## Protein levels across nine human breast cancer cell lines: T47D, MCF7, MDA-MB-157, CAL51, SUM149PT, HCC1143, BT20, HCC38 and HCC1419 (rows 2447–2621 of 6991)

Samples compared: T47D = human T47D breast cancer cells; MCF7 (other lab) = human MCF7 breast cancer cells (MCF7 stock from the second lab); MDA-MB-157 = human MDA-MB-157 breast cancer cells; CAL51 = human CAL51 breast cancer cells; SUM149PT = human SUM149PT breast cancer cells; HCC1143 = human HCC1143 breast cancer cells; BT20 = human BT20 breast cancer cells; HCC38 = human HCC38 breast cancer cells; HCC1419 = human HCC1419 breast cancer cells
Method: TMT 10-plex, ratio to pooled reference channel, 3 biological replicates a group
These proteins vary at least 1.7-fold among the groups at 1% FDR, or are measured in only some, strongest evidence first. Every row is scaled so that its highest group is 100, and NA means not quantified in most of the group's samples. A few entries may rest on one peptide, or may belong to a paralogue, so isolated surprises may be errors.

| gene | description | T47D | MCF7 (other lab) | MDA-MB-157 | CAL51 | SUM149PT | HCC1143 | BT20 | HCC38 | HCC1419 |
| --- | --- | --- | --- | --- | --- | --- | --- | --- | --- | --- |
| GAREM1 | GRB2-associated and regulator of MAPK protein 1 | 52 | 92 | 30 | 85 | 100 | 48 | 71 | 60 | 86 |
| TCEAL1 | Transcription elongation factor A protein-like 1 | 39 | 100 | 76 | 44 | 49 | 55 | 51 | 42 | 63 |
| HSPBAP1 | HSPB1-associated protein 1 | 38 | 35 | 37 | 54 | 71 | 67 | 100 | 56 | 31 |
| NFKBIZ | NF-kappa-B inhibitor zeta | 17 | 19 | 22 | 25 | 100 | 25 | 29 | 22 | 28 |
| SDCBP | Syntenin-1 | 36 | 40 | 88 | 61 | 81 | 100 | 52 | 81 | 47 |
| EHBP1L1 | EH domain-binding protein 1-like protein 1 | 74 | 63 | 94 | 71 | 100 | 86 | 55 | 94 | 41 |
| RBBP8NL | RBBP8 N-terminal-like protein | 91 | 100 | 26 | 25 | 26 | 32 | 52 | 36 | 69 |
| NCOA4 | Nuclear receptor coactivator 4 | 37 | 35 | 58 | 48 | 100 | 37 | 40 | 53 | 34 |
| UBE2J1 | Ubiquitin-conjugating enzyme E2 J1 | 42 | 57 | 68 | 46 | 45 | 45 | 100 | 51 | 83 |
| RGS14 | Regulator of G-protein signaling 14 | 25 | 23 | 54 | 22 | 30 | 100 | 23 | 60 | 24 |
| BCL11B | B-cell lymphoma/leukemia 11B | 21 | 42 | 24 | 23 | 62 | 100 | 49 | 26 | 24 |
| SLC6A9 | Sodium- and chloride-dependent glycine transporter 1 | 54 | 35 | 77 | 32 | 100 | 98 | 58 | 63 | 58 |
| MYOF | Myoferlin | 54 | 65 | 62 | 50 | 78 | 100 | 40 | 64 | 67 |
| BUB1B | Mitotic checkpoint serine/threonine-protein kinase BUB1 beta | 49 | 40 | 52 | 100 | 84 | 58 | 97 | 59 | 40 |
| GNL3L | Guanine nucleotide-binding protein-like 3-like protein | 100 | 64 | 71 | 92 | 77 | 48 | 58 | 63 | 41 |
| GLI3 | Transcriptional activator GLI3 | 59 | 34 | 100 | 26 | 37 | 37 | 28 | 49 | 37 |
| CBX4 | E3 SUMO-protein ligase CBX4 | 62 | 88 | 60 | 68 | 38 | 65 | 48 | 58 | 100 |
| PYCR1 | Pyrroline-5-carboxylate reductase 1, mitochondrial | 82 | 44 | 70 | 44 | 47 | 46 | 41 | 49 | 100 |
| RAB1B | Ras-related protein Rab-1B | 95 | 80 | 46 | 43 | 47 | 52 | 50 | 60 | 100 |
| UQCRB | Cytochrome b-c1 complex subunit 7 | 63 | 73 | 46 | 53 | 51 | 48 | 43 | 41 | 100 |
| CYLD | Ubiquitin carboxyl-terminal hydrolase CYLD | 39 | 33 | 35 | 37 | 85 | 37 | 100 | 50 | 54 |
| POFUT1 | GDP-fucose protein O-fucosyltransferase 1 | 59 | 38 | 62 | 53 | 50 | 70 | 50 | 100 | 46 |
| PAXX | Protein PAXX | 64 | 53 | 42 | 52 | 39 | 48 | 69 | 40 | 100 |
| MAP4K4 | Mitogen-activated protein kinase kinase kinase kinase 4 | 34 | 50 | 100 | 58 | 94 | 72 | 85 | 83 | 36 |
| HPRT1 | Hypoxanthine-guanine phosphoribosyltransferase | 39 | 74 | 44 | 47 | 58 | 98 | 100 | 86 | 42 |
| PRSS23 | Serine protease 23 | 38 | 100 | 85 | 42 | 39 | 47 | 60 | 95 | 61 |
| TBC1D9 | TBC1 domain family member 9 | 32 | 100 | 32 | 39 | 32 | 32 | 36 | 33 | 63 |
| SMARCD3 | SWI/SNF-related matrix-associated actin-dependent regulator of chromatin subfamily D member 3 | 11 | 25 | 56 | 100 | 40 | 31 | 60 | 20 | 17 |
| GNAO1 | Guanine nucleotide-binding protein G(o) subunit alpha | 17 | 20 | 68 | 18 | 24 | 32 | 100 | 25 | 28 |
| CIP2A | Protein CIP2A | 50 | 52 | 52 | 100 | 75 | 64 | 46 | 56 | 37 |
| FAM111A | Serine protease FAM111A | 100 | 53 | 70 | 76 | 88 | 59 | 93 | 86 | 41 |
| PEPD | Xaa-Pro dipeptidase | 44 | 42 | 100 | 47 | 45 | 81 | 74 | 67 | 49 |
| TM9SF3 | Transmembrane 9 superfamily member 3 | 99 | 60 | 55 | 52 | 46 | 51 | 42 | 47 | 100 |
| TAPT1 | Transmembrane anterior posterior transformation protein 1 homolog | 74 | 51 | 68 | 31 | 47 | 42 | 53 | 51 | 100 |
| STAP2 | Signal-transducing adaptor protein 2 | 99 | 96 | 51 | 41 | 81 | 78 | 93 | 71 | 100 |
| TRIM28 | Transcription intermediary factor 1-beta | 55 | 100 | 40 | 70 | 45 | 63 | 47 | 53 | 63 |
| CPD | Carboxypeptidase D | 100 | 43 | 63 | 76 | 48 | 44 | 40 | 63 | 64 |
| ARHGAP45 | Rho GTPase-activating protein 45 | 60 | 25 | 32 | 100 | 29 | 46 | 34 | 44 | 32 |
| OCLN | Occludin | 85 | 100 | 38 | 49 | 94 | 88 | 66 | 70 | 68 |
| KLHL22 | Kelch-like protein 22 | 54 | 57 | 60 | 78 | 34 | 51 | 33 | 55 | 100 |
| STXBP1 | Syntaxin-binding protein 1 | 39 | 56 | 52 | 37 | 63 | 100 | 49 | 40 | 62 |
| GPC1 | Glypican-1 | 34 | 63 | 60 | 86 | 45 | 53 | 100 | 82 | 39 |
| PLCG1 | 1-phosphatidylinositol 4,5-bisphosphate phosphodiesterase gamma-1 | 47 | 65 | 100 | 57 | 47 | 40 | 63 | 54 | 50 |
| RBL2 | Retinoblastoma-like protein 2 | 76 | 66 | 51 | 37 | 52 | 64 | 42 | 79 | 100 |
| SHROOM2 | Protein Shroom2 | 73 | 99 | 90 | 53 | 71 | 55 | 44 | 39 | 100 |
| GATA6 | Transcription factor GATA-6 | 25 | 29 | 42 | 100 | 53 | 37 | 29 | 33 | 39 |
| MYH14 | Myosin-14 | 45 | 100 | 37 | 37 | 68 | 93 | 43 | 75 | 97 |
| MED13L | Mediator of RNA polymerase II transcription subunit 13-like | 100 | 60 | 61 | 44 | 51 | 58 | 39 | 48 | 44 |
| LMO4 | LIM domain transcription factor LMO4 | 55 | 36 | 81 | 100 | 29 | 39 | 25 | 31 | 42 |
| THNSL2 | Threonine synthase-like 2 | 70 | 78 | 39 | 27 | 48 | 67 | 62 | 36 | 100 |
| DGAT1 | diacylglycerol O-acyltransferase 1 | 42 | 45 | 66 | 35 | 44 | 54 | 35 | 33 | 100 |
| TDRKH | Tudor and KH domain-containing protein | 70 | 100 | 37 | 36 | 54 | 63 | 42 | 59 | 60 |
| SFRP1 | Secreted frizzled-related protein 1 | 31 | 30 | 100 | 28 | 59 | 73 | 40 | 55 | 25 |
| NRP1 | Neuropilin-1 | 28 | 51 | 78 | 78 | 64 | 95 | 80 | 100 | 42 |
| ALDOC | Fructose-bisphosphate aldolase C | 100 | 72 | 39 | 37 | 37 | 65 | 36 | 37 | 52 |
| BSG | Basigin | 42 | 47 | 78 | 59 | 89 | 76 | 93 | 100 | 49 |
| EEA1 | Early endosome antigen 1 | 100 | 68 | 65 | 52 | 41 | 48 | 50 | 48 | 66 |
| CGN | Cingulin | 100 | 98 | 42 | 45 | 65 | 72 | 87 | 70 | 84 |
| ASAP3 | Arf-GAP with SH3 domain, ANK repeat and PH domain-containing protein 3 | 88 | 40 | 100 | 40 | 34 | 45 | 42 | 47 | 83 |
| NIPSNAP3A | Protein NipSnap homolog 3A | 100 | 47 | 57 | 54 | 37 | 48 | 38 | 38 | 36 |
| TMED3 | Transmembrane emp24 domain-containing protein 3 | 100 | 79 | 55 | 43 | 37 | 52 | 49 | 53 | 61 |
| ZDHHC2 | Palmitoyltransferase ZDHHC2 | 23 | 37 | 59 | 63 | 100 | 90 | 31 | 51 | 22 |
| DTL | Denticleless protein homolog | 100 | 45 | 77 | 75 | 75 | 65 | 63 | 94 | 39 |
| NDUFAF1 | Complex I intermediate-associated protein 30, mitochondrial | 100 | 63 | 56 | 57 | 50 | 44 | 40 | 49 | 77 |
| HERC6 | Probable E3 ubiquitin-protein ligase HERC6 | 32 | 34 | 38 | 24 | 46 | 52 | 33 | 100 | 43 |
| SLC11A2 | Natural resistance-associated macrophage protein 2 | 100 | 25 | 33 | 23 | 98 | 44 | 57 | 45 | 40 |
| PPP1R37 | Protein phosphatase 1 regulatory subunit 37 | 60 | 90 | 40 | 51 | 45 | 66 | 80 | 84 | 100 |
| ABCD4 | Lysosomal cobalamin transporter ABCD4 | 65 | 35 | 100 | 33 | 37 | 41 | 31 | 43 | 41 |
| CDH1 | Cadherin-1 | 100 | 87 | 37 | 51 | 69 | 66 | 88 | 83 | 90 |
| AACS | Acetoacetyl-CoA synthetase | 63 | 76 | 59 | 41 | 56 | 80 | 92 | 100 | 98 |
| TTC9 | Tetratricopeptide repeat protein 9A | 84 | 53 | 35 | 56 | 68 | 71 | 61 | 54 | 100 |
| ALAD | Delta-aminolevulinic acid dehydratase | 100 | 60 | 46 | 45 | 38 | 47 | 57 | 47 | 48 |
| RNF135 | E3 ubiquitin-protein ligase RNF135 | 100 | 37 | 77 | 38 | 33 | 33 | 39 | 40 | 41 |
| EXO5 | Exonuclease V | 58 | 28 | 43 | 35 | 42 | 28 | 47 | 100 | 26 |
| STK39 | STE20/SPS1-related proline-alanine-rich protein kinase | 37 | 97 | 78 | 50 | 85 | 79 | 86 | 85 | 100 |
| HERC4 | Probable E3 ubiquitin-protein ligase HERC4 | 55 | 44 | 58 | 42 | 62 | 61 | 100 | 97 | 54 |
| SLC20A2 | Sodium-dependent phosphate transporter 2 | 38 | 36 | 33 | 44 | 75 | 67 | 56 | 75 | 100 |
| GGH | Gamma-glutamyl hydrolase | 100 | 61 | 57 | 39 | 43 | 56 | 53 | 70 | 71 |
| TOR1B | Torsin-1B | 100 | 48 | 47 | 37 | 44 | 37 | 60 | 44 | 39 |
| SHTN1 | Shootin-1 | 76 | 100 | 49 | 49 | 43 | 45 | 57 | 53 | 95 |
| TMEM192 | Transmembrane protein 192 | 66 | 58 | 61 | 64 | 64 | 35 | 43 | 47 | 100 |
| SLFN11 | Schlafen family member 11 | 97 | 30 | 43 | 59 | 37 | 65 | 45 | 100 | 34 |
| RPIA | Ribose-5-phosphate isomerase | 37 | 81 | 67 | 89 | 76 | 72 | 79 | 100 | 46 |
| APIP | Methylthioribulose-1-phosphate dehydratase | 64 | 53 | 65 | 46 | 80 | 100 | 38 | 50 | 56 |
| SYDE2 | Rho GTPase-activating protein SYDE2 | 40 | 73 | 41 | 58 | 28 | 36 | 28 | 100 | 52 |
| ENO1 | Alpha-enolase | 48 | 50 | 100 | 40 | 63 | 54 | 50 | 54 | 41 |
| GPR180 | Integral membrane protein GPR180 | 46 | 27 | 60 | 36 | 52 | 51 | 42 | 46 | 100 |
| LETMD1 | LETM1 domain-containing protein 1 | 100 | 52 | 71 | 39 | 53 | 46 | 46 | 44 | 60 |
| CPT1A | Carnitine O-palmitoyltransferase 1, liver isoform | 99 | 100 | 66 | 42 | 53 | 49 | 48 | 67 | 68 |
| NKRF | NF-kappa-B-repressing factor | 37 | 59 | 38 | 57 | 51 | 63 | 100 | 54 | 50 |
| LNX1 | E3 ubiquitin-protein ligase LNX | 57 | 55 | 31 | 30 | 27 | 35 | 33 | 31 | 100 |
| PMVK | Phosphomevalonate kinase | 100 | 47 | 47 | 47 | 39 | 55 | 52 | 49 | 61 |
| RTN4 | Reticulon-4 | 47 | 48 | 100 | 41 | 70 | 71 | 74 | 81 | 62 |
| CCM2 | Cerebral cavernous malformations 2 protein | 44 | 58 | 100 | 53 | 38 | 67 | 41 | 38 | 61 |
| NQO2 | Ribosyldihydronicotinamide dehydrogenase [quinone] | 41 | 46 | 100 | 45 | 90 | 52 | 34 | 80 | 83 |
| DMD | Dystrophin | 57 | 35 | 100 | 31 | 55 | 44 | 63 | 37 | 38 |
| DNMT3A | DNA (cytosine-5)-methyltransferase 3A | 38 | 81 | 69 | 100 | 52 | 58 | 54 | 39 | 46 |
| PRKACB | cAMP-dependent protein kinase catalytic subunit beta | 37 | 36 | 92 | 61 | 44 | 62 | 72 | 78 | 100 |
| CDH6 | Cadherin-6 | 16 | 15 | 100 | 19 | 22 | 20 | 17 | 14 | 14 |
| TICAM1 | TIR domain-containing adapter molecule 1 | 48 | 37 | 58 | 38 | 100 | 85 | 78 | 65 | 58 |
| TXNDC12 | Thioredoxin domain-containing protein 12 | 47 | 47 | 55 | 100 | 54 | 53 | 43 | 48 | 41 |
| EGLN1 | Egl nine homolog 1 | 56 | 37 | 55 | 56 | 100 | 33 | 60 | 69 | 57 |
| STMN1 | Stathmin | 68 | 60 | 95 | 53 | 72 | 100 | 61 | 56 | 41 |
| PRPF40B | Pre-mRNA-processing factor 40 homolog B | 100 | 38 | 45 | 36 | 47 | 47 | 36 | 35 | 61 |
| CARMIL1 | F-actin-uncapping protein LRRC16A | 41 | 62 | 42 | 75 | 53 | 60 | 62 | 67 | 100 |
| DDX47 | Probable ATP-dependent RNA helicase DDX47 | 43 | 67 | 50 | 95 | 100 | 68 | 98 | 93 | 53 |
| TEP1 | Telomerase protein component 1 | 61 | 51 | 60 | 37 | 74 | 85 | 100 | 83 | 83 |
| PARD6B | Partitioning defective 6 homolog beta | 95 | 100 | 38 | 75 | 53 | 47 | 65 | 38 | 77 |
| UHRF2 | E3 ubiquitin-protein ligase UHRF2 | 45 | 42 | 42 | 40 | 79 | 41 | 49 | 100 | 39 |
| BNC1 | Zinc finger protein basonuclin-1 | 16 | 17 | 29 | 17 | 100 | 30 | 34 | 38 | 18 |
| TTMP | TPA-induced transmembrane protein | 44 | 28 | 26 | 44 | 48 | 43 | 100 | 32 | 75 |
| TCEAL3 | Transcription elongation factor A protein-like 3 | 27 | 100 | 42 | 31 | 20 | 49 | 21 | 33 | 49 |
| CTTN | Src substrate cortactin | 59 | 71 | 42 | 42 | 50 | 100 | 51 | 56 | 78 |
| PDLIM1 | PDZ and LIM domain protein 1 | 49 | 50 | 67 | 100 | 94 | 82 | 83 | 40 | 40 |
| OGFR | Opioid growth factor receptor | 54 | 90 | 100 | 46 | 95 | 59 | 81 | 60 | 43 |
| SLC12A9 | Solute carrier family 12 member 9 | 37 | 72 | 100 | 58 | 54 | 57 | 52 | 37 | 37 |
| SLC25A24 | Mitochondrial adenyl nucleotide antiporter SLC25A24 | 40 | 100 | 60 | 66 | 64 | 49 | 77 | 67 | 59 |
| PEX1 | Peroxisomal ATPase PEX1 | 64 | 45 | 40 | 58 | 48 | 42 | 54 | 56 | 100 |
| DOCK8 | Dedicator of cytokinesis protein 8 | 37 | 100 | 34 | 53 | 38 | 40 | 34 | 55 | 72 |
| ABCA2 | ATP-binding cassette sub-family A member 2 | 100 | 75 | 43 | 38 | 32 | 39 | 46 | 32 | 47 |
| LZIC | Protein LZIC | 74 | 56 | 100 | 72 | 63 | 48 | 41 | 58 | 51 |
| GLUD1 | Glutamate dehydrogenase 1, mitochondrial | 56 | 51 | 49 | 64 | 41 | 60 | 42 | 45 | 100 |
| MKRN2OS | MKRN2 opposite strand protein | 82 | 100 | 26 | 24 | 34 | 20 | 27 | 21 | 25 |
| ACP2 | Lysosomal acid phosphatase | 85 | 56 | 62 | 51 | 50 | 38 | 53 | 66 | 100 |
| OAS1 | 2'-5'-oligoadenylate synthase 1 | 22 | 69 | 22 | 34 | 25 | 33 | 56 | 100 | 26 |
| PALS2 | Protein PALS2 | 40 | 35 | 87 | 77 | 56 | 56 | 96 | 58 | 100 |
| DOCK6 | Dedicator of cytokinesis protein 6 | 43 | 100 | 53 | 40 | 39 | 62 | 72 | 64 | 97 |
| GPSM1 | G-protein-signaling modulator 1 | 63 | 55 | 100 | 31 | 35 | 47 | 44 | 59 | 35 |
| EDRF1 | Erythroid differentiation-related factor 1 | 50 | 54 | 49 | 60 | 49 | 42 | 36 | 100 | 50 |
| PUS1 | Pseudouridylate synthase 1 homolog | 69 | 100 | 62 | 90 | 72 | 77 | 37 | 58 | 54 |
| DSP | Desmoplakin | 93 | 72 | 43 | 50 | 59 | 89 | 53 | 100 | 68 |
| PIK3R1 | Phosphatidylinositol 3-kinase regulatory subunit alpha | 65 | 78 | 94 | 100 | 42 | 55 | 62 | 48 | 40 |
| TMEM134 | Transmembrane protein 134 | 94 | 74 | 41 | 25 | 38 | 51 | 31 | 49 | 100 |
| EPB41L1 | Band 4.1-like protein 1 | 54 | 67 | 41 | 38 | 43 | 78 | 100 | 51 | 55 |
| CUL4B | Cullin-4B | 54 | 49 | 94 | 41 | 46 | 76 | 85 | 100 | 66 |
| TSPAN4 | Tetraspanin-4 | 39 | 29 | 58 | 100 | 32 | 54 | 34 | 29 | 41 |
| PHC3 | Polyhomeotic-like protein 3 | 100 | 77 | 56 | 54 | 39 | 56 | 51 | 59 | 62 |
| SMTN | Smoothelin | 38 | 45 | 51 | 37 | 81 | 100 | 50 | 46 | 36 |
| PURB | Transcriptional regulator protein Pur-beta | 100 | 69 | 90 | 35 | 54 | 90 | 86 | 47 | 91 |
| ALAS1 | 5-aminolevulinate synthase, non-specific, mitochondrial | 41 | 40 | 58 | 42 | 60 | 43 | 88 | 62 | 100 |
| SH3BP1 | SH3 domain-binding protein 1 | 66 | 42 | 89 | 47 | 60 | 100 | 69 | 72 | 46 |
| CERS4 | Ceramide synthase 4 | 80 | 80 | 100 | 34 | 37 | 23 | 31 | 45 | 83 |
| MASTL | Serine/threonine-protein kinase greatwall | 37 | 57 | 53 | 69 | 83 | 97 | 100 | 99 | 39 |
| CLCN7 | H(+)/Cl(-) exchange transporter 7 | 49 | 39 | 47 | 42 | 48 | 41 | 47 | 43 | 100 |
| KLHL36 | Kelch-like protein 36 | 58 | 67 | 35 | 40 | 65 | 100 | 53 | 54 | 37 |
| ADAT1 | tRNA-specific adenosine deaminase 1 | 52 | 54 | 39 | 32 | 46 | 37 | 100 | 54 | 37 |
| OSBPL8 | Oxysterol-binding protein-related protein 8 | 53 | 72 | 54 | 48 | 47 | 65 | 41 | 69 | 100 |
| TLR3 | Toll-like receptor 3 | 49 | 21 | 69 | 24 | 100 | 26 | 44 | 60 | 32 |
| ST13 | Hsc70-interacting protein | 61 | 41 | 61 | 66 | 51 | 65 | 49 | 42 | 100 |
| NEK3 | Serine/threonine-protein kinase Nek3 | 29 | 37 | 26 | 100 | 25 | 42 | 39 | 67 | 27 |
| FCHSD1 | F-BAR and double SH3 domains protein 1 | 60 | 73 | 100 | 60 | 75 | 32 | 34 | 53 | 29 |
| CYTH1 | Cytohesin-1 | 57 | 43 | 100 | 37 | 52 | 77 | 43 | 50 | 56 |
| ERO1B | ERO1-like protein beta | 100 | 30 | 88 | 35 | 74 | 51 | 90 | 44 | 54 |
| SEPTIN8 | Septin-8 | 89 | 83 | 61 | 36 | 42 | 36 | 76 | 51 | 100 |
| HOOK3 | Protein Hook homolog 3 | 80 | 40 | 75 | 73 | 78 | 68 | 75 | 100 | 65 |
| PDE8A | High affinity cAMP-specific and IBMX-insensitive 3',5'-cyclic phosphodiesterase 8A | 37 | 94 | 52 | 44 | 100 | 48 | 71 | 53 | 53 |
| CORO1B | Coronin-1B | 87 | 71 | 51 | 42 | 53 | 49 | 55 | 47 | 100 |
| C2CD2L | Phospholipid transfer protein C2CD2L | 100 | 56 | 51 | 40 | 60 | 41 | 41 | 40 | 60 |
| C1orf52 | UPF0690 protein C1orf52 | 48 | 47 | 40 | 67 | 55 | 48 | 50 | 100 | 40 |
| FTL | Ferritin light chain | 25 | 51 | 41 | 100 | 37 | 35 | 46 | 29 | 54 |
| ENDOD1 | Endonuclease domain-containing 1 protein | 37 | 73 | 37 | 60 | 45 | 76 | 52 | 100 | 37 |
| PRKD3 | Serine/threonine-protein kinase D3 | 41 | 27 | 100 | 56 | 75 | 38 | 46 | 47 | 41 |
| KLF5 | Krueppel-like factor 5 | 25 | 36 | 29 | 90 | 100 | 53 | 52 | 39 | 42 |
| SH3BGRL3 | SH3 domain-binding glutamic acid-rich-like protein 3 | 40 | 57 | 100 | 67 | 72 | 71 | 60 | 48 | 53 |
| SKA2 | Spindle and kinetochore-associated protein 2 | 45 | 57 | 52 | 69 | 100 | 70 | 84 | 64 | 35 |
| PLXNA2 | Plexin-A2 | 34 | 36 | 100 | 32 | 69 | 53 | 70 | 55 | 39 |
| NAT14 | Probable N-acetyltransferase 14 | 49 | 52 | 100 | 53 | 45 | 36 | 51 | 35 | 48 |
| RASSF2 | Ras association domain-containing protein 2 | 20 | 28 | 26 | 29 | 26 | 34 | 100 | 25 | 33 |
| PYGM | Glycogen phosphorylase, muscle form | 21 | 48 | 63 | 36 | 79 | 97 | 22 | 100 | 35 |
| MACROD1 | ADP-ribose glycohydrolase MACROD1 | 77 | 62 | 38 | 34 | 30 | 39 | 33 | 35 | 100 |
| GALNT2 | Polypeptide N-acetylgalactosaminyltransferase 2 | 61 | 48 | 100 | 80 | 60 | 58 | 74 | 74 | 41 |
| SPTLC3 | Serine palmitoyltransferase 3 | 100 | 20 | 31 | 28 | 43 | 47 | 29 | 66 | 35 |
| TTC38 | Tetratricopeptide repeat protein 38 | 36 | 36 | 65 | 100 | 48 | 47 | 47 | 51 | 43 |
| XRCC3 | DNA repair protein XRCC3 | 50 | 82 | 60 | 100 | 41 | 51 | 54 | 62 | 34 |
| NAP1L1 | Nucleosome assembly protein 1-like 1 | 100 | 56 | 77 | 73 | 65 | 78 | 41 | 68 | 49 |